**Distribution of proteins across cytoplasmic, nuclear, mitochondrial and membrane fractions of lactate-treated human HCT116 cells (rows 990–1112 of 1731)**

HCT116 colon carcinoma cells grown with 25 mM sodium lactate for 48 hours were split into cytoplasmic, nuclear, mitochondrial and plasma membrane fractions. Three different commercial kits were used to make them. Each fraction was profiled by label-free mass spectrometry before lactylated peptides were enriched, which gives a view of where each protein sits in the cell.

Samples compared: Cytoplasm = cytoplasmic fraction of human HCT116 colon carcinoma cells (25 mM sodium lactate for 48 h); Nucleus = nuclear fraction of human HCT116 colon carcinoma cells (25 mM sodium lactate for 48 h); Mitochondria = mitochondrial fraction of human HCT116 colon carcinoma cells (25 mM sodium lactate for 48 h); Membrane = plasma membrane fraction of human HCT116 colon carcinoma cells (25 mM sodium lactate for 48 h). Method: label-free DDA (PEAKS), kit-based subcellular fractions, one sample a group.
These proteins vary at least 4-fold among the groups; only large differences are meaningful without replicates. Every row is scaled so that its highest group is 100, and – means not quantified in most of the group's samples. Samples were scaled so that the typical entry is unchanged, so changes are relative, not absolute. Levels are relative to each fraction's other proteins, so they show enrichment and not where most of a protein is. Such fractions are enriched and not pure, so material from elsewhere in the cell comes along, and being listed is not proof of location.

HPCAL1 (Hippocalcin-like protein 1): Cytoplasm = 4, Nucleus = 6, Mitochondria = 16, Membrane = 100; TNPO1 (Transportin-1): Cytoplasm = 100, Nucleus = 9, Mitochondria = 47, Membrane = 66; DMAC1 (Distal membrane-arm assembly complex protein 1): Cytoplasm = –, Nucleus = –, Mitochondria = 100, Membrane = <1; TINAGL1 (Tubulointerstitial nephritis antigen-like): Cytoplasm = –, Nucleus = –, Mitochondria = 100, Membrane = 1; NSUN5 (28S rRNA (cytosine-C(5))-methyltransferase): Cytoplasm = 8, Nucleus = 100, Mitochondria = 1, Membrane = 4; EIF3G (Eukaryotic translation initiation factor 3 subunit G): Cytoplasm = 100, Nucleus = 3, Mitochondria = 8, Membrane = 33; PAFAH1B3 (Platelet-activating factor acetylhydrolase IB subunit alpha1): Cytoplasm = 100, Nucleus = <1, Mitochondria = 12, Membrane = 38; LRRC1 (Leucine-rich repeat-containing protein 1): Cytoplasm = 5, Nucleus = <1, Mitochondria = 3, Membrane = 100; PRMT5 (Protein arginine N-methyltransferase 5): Cytoplasm = 100, Nucleus = –, Mitochondria = 11, Membrane = 19; ATP6V0A1 (V-type proton ATPase 116 kDa subunit a 1): Cytoplasm = –, Nucleus = 2, Mitochondria = 2, Membrane = 100.
POLR1G (DNA-directed RNA polymerase I subunit RPA34): Cytoplasm = 13, Nucleus = 100, Mitochondria = 3, Membrane = 6; LYN (Tyrosine-protein kinase Lyn): Cytoplasm = <1, Nucleus = 2, Mitochondria = 26, Membrane = 100; PSMB5 (Proteasome subunit beta type-5): Cytoplasm = 100, Nucleus = 3, Mitochondria = 3, Membrane = 35; NFIC (Nuclear factor 1 C-type): Cytoplasm = –, Nucleus = 100, Mitochondria = 5, Membrane = –; CD55 (Complement decay-accelerating factor): Cytoplasm = –, Nucleus = –, Mitochondria = 13, Membrane = 100; UBA2 (SUMO-activating enzyme subunit 2): Cytoplasm = 100, Nucleus = –, Mitochondria = <1, Membrane = 8; ALDH1A3 (Retinaldehyde dehydrogenase 3): Cytoplasm = 100, Nucleus = –, Mitochondria = 36, Membrane = 21; SEH1L (Nucleoporin SEH1): Cytoplasm = 3, Nucleus = 100, Mitochondria = 1, Membrane = 2; BAG2 (BAG family molecular chaperone regulator 2): Cytoplasm = 22, Nucleus = 100, Mitochondria = 92, Membrane = 61; PDIA5 (Protein disulfide-isomerase A5): Cytoplasm = 5, Nucleus = 100, Mitochondria = 37, Membrane = 28.
PPM1G (Protein phosphatase 1G): Cytoplasm = 100, Nucleus = –, Mitochondria = –, Membrane = 15; NUP62 (Nuclear pore glycoprotein p62): Cytoplasm = 5, Nucleus = 100, Mitochondria = 9, Membrane = 12; DDX42 (ATP-dependent RNA helicase DDX42): Cytoplasm = 61, Nucleus = 100, Mitochondria = 21, Membrane = 13; STXBP2 (Syntaxin-binding protein 2): Cytoplasm = 16, Nucleus = –, Mitochondria = 17, Membrane = 100; MCM5 (DNA replication licensing factor MCM5): Cytoplasm = 100, Nucleus = 7, Mitochondria = 7, Membrane = 14; PNO1 (RNA-binding protein PNO1): Cytoplasm = 4, Nucleus = 100, Mitochondria = <1, Membrane = <1; AGRN (Agrin): Cytoplasm = –, Nucleus = 5, Mitochondria = 100, Membrane = 2; LLGL2 (LLGL scribble cell polarity complex component 2): Cytoplasm = 19, Nucleus = 13, Mitochondria = 7, Membrane = 100; ATP2B4 (Plasma membrane calcium-transporting ATPase 4): Cytoplasm = –, Nucleus = –, Mitochondria = 16, Membrane = 100; MVP (Major vault protein): Cytoplasm = 100, Nucleus = 9, Mitochondria = 5, Membrane = 97.
PRPF31 (U4/U6 small nuclear ribonucleoprotein Prp31): Cytoplasm = 27, Nucleus = 100, Mitochondria = 4, Membrane = 7; SUGP2 (SURP and G-patch domain-containing protein 2): Cytoplasm = <1, Nucleus = 100, Mitochondria = –, Membrane = –; CNP (2',3'-cyclic-nucleotide 3'-phosphodiesterase): Cytoplasm = 12, Nucleus = 43, Mitochondria = 64, Membrane = 100; TRAM1 (Translocating chain-associated membrane protein 1): Cytoplasm = –, Nucleus = 63, Mitochondria = 23, Membrane = 100; HDGFL2 (Hepatoma-derived growth factor-related protein 2): Cytoplasm = 58, Nucleus = 100, Mitochondria = –, Membrane = 2; P4HA1 (Prolyl 4-hydroxylase subunit alpha-1): Cytoplasm = 49, Nucleus = 20, Mitochondria = 12, Membrane = 100; AIMP1 (Aminoacyl tRNA synthase complex-interacting multifunctional protein 1): Cytoplasm = 100, Nucleus = 7, Mitochondria = 12, Membrane = 22; RAB2A (Ras-related protein Rab-2A): Cytoplasm = 6, Nucleus = 8, Mitochondria = 100, Membrane = 77; NUP43 (Nucleoporin Nup43): Cytoplasm = 11, Nucleus = 100, Mitochondria = 5, Membrane = 1; TMEM214 (Transmembrane protein 214): Cytoplasm = –, Nucleus = 100, Mitochondria = 35, Membrane = 2.
PSMA4 (Proteasome subunit alpha type-4): Cytoplasm = 100, Nucleus = 2, Mitochondria = –, Membrane = 58; MAT2B (Methionine adenosyltransferase 2 subunit beta): Cytoplasm = 100, Nucleus = –, Mitochondria = –, Membrane = 2; FBXO2 (F-box only protein 2): Cytoplasm = 100, Nucleus = 5, Mitochondria = 20, Membrane = 62; FKBP5 (Peptidyl-prolyl cis-trans isomerase FKBP5): Cytoplasm = 100, Nucleus = –, Mitochondria = 2, Membrane = 7; POLRMT (DNA-directed RNA polymerase, mitochondrial): Cytoplasm = 5, Nucleus = 6, Mitochondria = 100, Membrane = <1; HDAC2 (Histone deacetylase 2): Cytoplasm = 14, Nucleus = 100, Mitochondria = 5, Membrane = <1; TXNL1 (Thioredoxin-like protein 1): Cytoplasm = 100, Nucleus = 11, Mitochondria = 9, Membrane = 29; PNP (Purine nucleoside phosphorylase): Cytoplasm = 100, Nucleus = –, Mitochondria = –, Membrane = 21; FKBP1A (Peptidyl-prolyl cis-trans isomerase FKBP1A): Cytoplasm = 100, Nucleus = –, Mitochondria = 6, Membrane = 33; HSD17B11 (Estradiol 17-beta-dehydrogenase 11): Cytoplasm = 3, Nucleus = 100, Mitochondria = 40, Membrane = 36.
CSNK1A1 (Casein kinase I isoform alpha): Cytoplasm = 7, Nucleus = 100, Mitochondria = 22, Membrane = 18; CKAP5 (Cytoskeleton-associated protein 5): Cytoplasm = 12, Nucleus = 100, Mitochondria = 14, Membrane = 18; NUCB1 (Nucleobindin-1): Cytoplasm = 15, Nucleus = –, Mitochondria = 4, Membrane = 100; DNAJB11 (DnaJ homolog subfamily B member 11): Cytoplasm = 10, Nucleus = 23, Mitochondria = 44, Membrane = 100; TMA16 (Translation machinery-associated protein 16): Cytoplasm = 9, Nucleus = 100, Mitochondria = 8, Membrane = 8; CAPG (Macrophage-capping protein): Cytoplasm = 100, Nucleus = 4, Mitochondria = 33, Membrane = 80; USO1 (General vesicular transport factor p115): Cytoplasm = 100, Nucleus = –, Mitochondria = 18, Membrane = 54; MTA1 (Metastasis-associated protein MTA1): Cytoplasm = 9, Nucleus = 100, Mitochondria = <1, Membrane = 3; SMARCD2 (SWI/SNF-related matrix-associated actin-dependent regulator of chromatin subfamily D member 2): Cytoplasm = 2, Nucleus = 100, Mitochondria = <1, Membrane = 2; BLVRB (Flavin reductase (NADPH)): Cytoplasm = 100, Nucleus = –, Mitochondria = 10, Membrane = 12.
COPB2 (Coatomer subunit beta'): Cytoplasm = 100, Nucleus = 8, Mitochondria = 18, Membrane = 70; SRSF5 (Serine/arginine-rich splicing factor 5): Cytoplasm = 39, Nucleus = 100, Mitochondria = –, Membrane = 14; MRPS23 (Small ribosomal subunit protein mS23): Cytoplasm = 16, Nucleus = 2, Mitochondria = 100, Membrane = 12; YTHDC1 (YTH domain-containing protein 1): Cytoplasm = 12, Nucleus = 100, Mitochondria = –, Membrane = –; ABCF1 (ATP-binding cassette sub-family F member 1): Cytoplasm = 36, Nucleus = 100, Mitochondria = 5, Membrane = 7; NIPSNAP2 (Protein NipSnap homolog 2): Cytoplasm = 13, Nucleus = 2, Mitochondria = 100, Membrane = 6; NAP1L4 (Nucleosome assembly protein 1-like 4): Cytoplasm = 100, Nucleus = 5, Mitochondria = 13, Membrane = 41; PNPT1 (Polyribonucleotide nucleotidyltransferase 1, mitochondrial): Cytoplasm = 6, Nucleus = 100, Mitochondria = 25, Membrane = 5; M6PR (Cation-dependent mannose-6-phosphate receptor): Cytoplasm = 3, Nucleus = –, Mitochondria = 74, Membrane = 100; SART3 (Spliceosome associated factor 3, U4/U6 recycling protein): Cytoplasm = 100, Nucleus = 15, Mitochondria = 4, Membrane = 6.
SKP1 (S-phase kinase-associated protein 1): Cytoplasm = 100, Nucleus = 50, Mitochondria = 15, Membrane = 80; PTGES2 (Prostaglandin E synthase 2): Cytoplasm = 46, Nucleus = 15, Mitochondria = 100, Membrane = 26; UBE2N (Ubiquitin-conjugating enzyme E2 N): Cytoplasm = 63, Nucleus = 2, Mitochondria = 53, Membrane = 100; FLOT2 (Flotillin-2): Cytoplasm = –, Nucleus = –, Mitochondria = 17, Membrane = 100; GRWD1 (Glutamate-rich WD repeat-containing protein 1): Cytoplasm = 33, Nucleus = 100, Mitochondria = 4, Membrane = 41; RAB1B (Ras-related protein Rab-1B): Cytoplasm = 7, Nucleus = –, Mitochondria = 100, Membrane = 58; GNS (N-acetylglucosamine-6-sulfatase): Cytoplasm = 3, Nucleus = –, Mitochondria = 1, Membrane = 100; CTTN (Src substrate cortactin): Cytoplasm = 41, Nucleus = 9, Mitochondria = 10, Membrane = 100; LSM8 (U6 snRNA-associated Sm-like protein LSm8): Cytoplasm = 59, Nucleus = 100, Mitochondria = –, Membrane = 9; DDX56 (Probable ATP-dependent RNA helicase DDX56): Cytoplasm = 1, Nucleus = 100, Mitochondria = –, Membrane = <1.
MRPS31 (Small ribosomal subunit protein mS31): Cytoplasm = 15, Nucleus = 4, Mitochondria = 100, Membrane = 21; MCAM (Cell surface glycoprotein MUC18): Cytoplasm = –, Nucleus = –, Mitochondria = 17, Membrane = 100; KIF5B (Kinesin-1 heavy chain): Cytoplasm = 100, Nucleus = 6, Mitochondria = 37, Membrane = 74; PSMC5 (26S proteasome regulatory subunit 8): Cytoplasm = 100, Nucleus = 9, Mitochondria = 28, Membrane = 44; CBX8 (Chromobox protein homolog 8): Cytoplasm = –, Nucleus = 100, Mitochondria = 5, Membrane = <1; HLA-C (HLA class I histocompatibility antigen, C alpha chain): Cytoplasm = 4, Nucleus = 27, Mitochondria = 100, Membrane = 84; MT-ND4 (NADH-ubiquinone oxidoreductase chain 4): Cytoplasm = –, Nucleus = 7, Mitochondria = 100, Membrane = 6; PDS5A (Sister chromatid cohesion protein PDS5 homolog A): Cytoplasm = 24, Nucleus = 100, Mitochondria = 13, Membrane = 13; SYNGR2 (Synaptogyrin-2): Cytoplasm = 3, Nucleus = –, Mitochondria = 39, Membrane = 100; RTRAF (RNA transcription, translation and transport factor protein): Cytoplasm = 35, Nucleus = 100, Mitochondria = 20, Membrane = 61.
GORASP2 (Golgi reassembly-stacking protein 2): Cytoplasm = 49, Nucleus = –, Mitochondria = 6, Membrane = 100; GGH (Gamma-glutamyl hydrolase): Cytoplasm = 38, Nucleus = –, Mitochondria = 4, Membrane = 100; NUP37 (Nucleoporin Nup37): Cytoplasm = 11, Nucleus = 100, Mitochondria = <1, Membrane = 3; DBI (Acyl-CoA-binding protein): Cytoplasm = 100, Nucleus = <1, Mitochondria = –, Membrane = 68; SORD (Sorbitol dehydrogenase): Cytoplasm = 100, Nucleus = <1, Mitochondria = 90, Membrane = 62; RHOG (Rho-related GTP-binding protein RhoG): Cytoplasm = 2, Nucleus = 4, Mitochondria = 95, Membrane = 100; NCKAP1 (Nck-associated protein 1): Cytoplasm = 8, Nucleus = 27, Mitochondria = 5, Membrane = 100; NIBAN2 (Protein Niban 2): Cytoplasm = 25, Nucleus = <1, Mitochondria = 11, Membrane = 100; H2AC4 (Histone H2A type 1-B/E): Cytoplasm = –, Nucleus = 100, Mitochondria = 22, Membrane = –; H2AC25 (Histone H2A type 3): Cytoplasm = –, Nucleus = 100, Mitochondria = 22, Membrane = –.
RBM4 (RNA-binding protein 4): Cytoplasm = 20, Nucleus = 100, Mitochondria = 19, Membrane = 14; H2AC6 (Histone H2A type 1-C): Cytoplasm = –, Nucleus = 100, Mitochondria = 22, Membrane = –; ERP44 (Endoplasmic reticulum resident protein 44): Cytoplasm = 15, Nucleus = –, Mitochondria = 9, Membrane = 100; TCOF1 (Treacle protein): Cytoplasm = 52, Nucleus = 100, Mitochondria = 4, Membrane = 21; ELOB (Elongin-B): Cytoplasm = 100, Nucleus = 6, Mitochondria = 10, Membrane = 32; IPO9 (Importin-9): Cytoplasm = 23, Nucleus = 1, Mitochondria = 9, Membrane = 100; CLPB (Mitochondrial disaggregase): Cytoplasm = 2, Nucleus = 33, Mitochondria = 100, Membrane = 13; NPTN (Neuroplastin): Cytoplasm = –, Nucleus = –, Mitochondria = 17, Membrane = 100; COTL1 (Coactosin-like protein): Cytoplasm = 100, Nucleus = –, Mitochondria = 14, Membrane = 96; SLC12A2 (Solute carrier family 12 member 2): Cytoplasm = 2, Nucleus = <1, Mitochondria = 10, Membrane = 100.
NSDHL (Sterol-4-alpha-carboxylate 3-dehydrogenase, decarboxylating): Cytoplasm = 2, Nucleus = 1, Mitochondria = 100, Membrane = 60; TERF2 (Telomeric repeat-binding factor 2): Cytoplasm = 6, Nucleus = 100, Mitochondria = <1, Membrane = –; LSS (Lanosterol synthase): Cytoplasm = 2, Nucleus = –, Mitochondria = 100, Membrane = 28; ERLIN1 (Erlin-1): Cytoplasm = –, Nucleus = 64, Mitochondria = 100, Membrane = 24; EIF3E (Eukaryotic translation initiation factor 3 subunit E): Cytoplasm = 100, Nucleus = 18, Mitochondria = 58, Membrane = 74; CLPTM1 (Putative lipid scramblase CLPTM1): Cytoplasm = –, Nucleus = 2, Mitochondria = 100, Membrane = 61; PSMD4 (26S proteasome non-ATPase regulatory subunit 4): Cytoplasm = 100, Nucleus = –, Mitochondria = 2, Membrane = 18; TUBB3 (Tubulin beta-3 chain): Cytoplasm = 100, Nucleus = 12, Mitochondria = 60, Membrane = 57; VASP (Vasodilator-stimulated phosphoprotein): Cytoplasm = 11, Nucleus = 4, Mitochondria = 65, Membrane = 100; DNAJC5 (DnaJ homolog subfamily C member 5): Cytoplasm = –, Nucleus = –, Mitochondria = 15, Membrane = 100.
AHSA1 (Activator of 90 kDa heat shock protein ATPase homolog 1): Cytoplasm = 88, Nucleus = 8, Mitochondria = 74, Membrane = 100; GTF3C1 (General transcription factor 3C polypeptide 1): Cytoplasm = 16, Nucleus = 100, Mitochondria = 2, Membrane = 3; MRPS35 (Small ribosomal subunit protein mS35): Cytoplasm = 23, Nucleus = 7, Mitochondria = 100, Membrane = 14.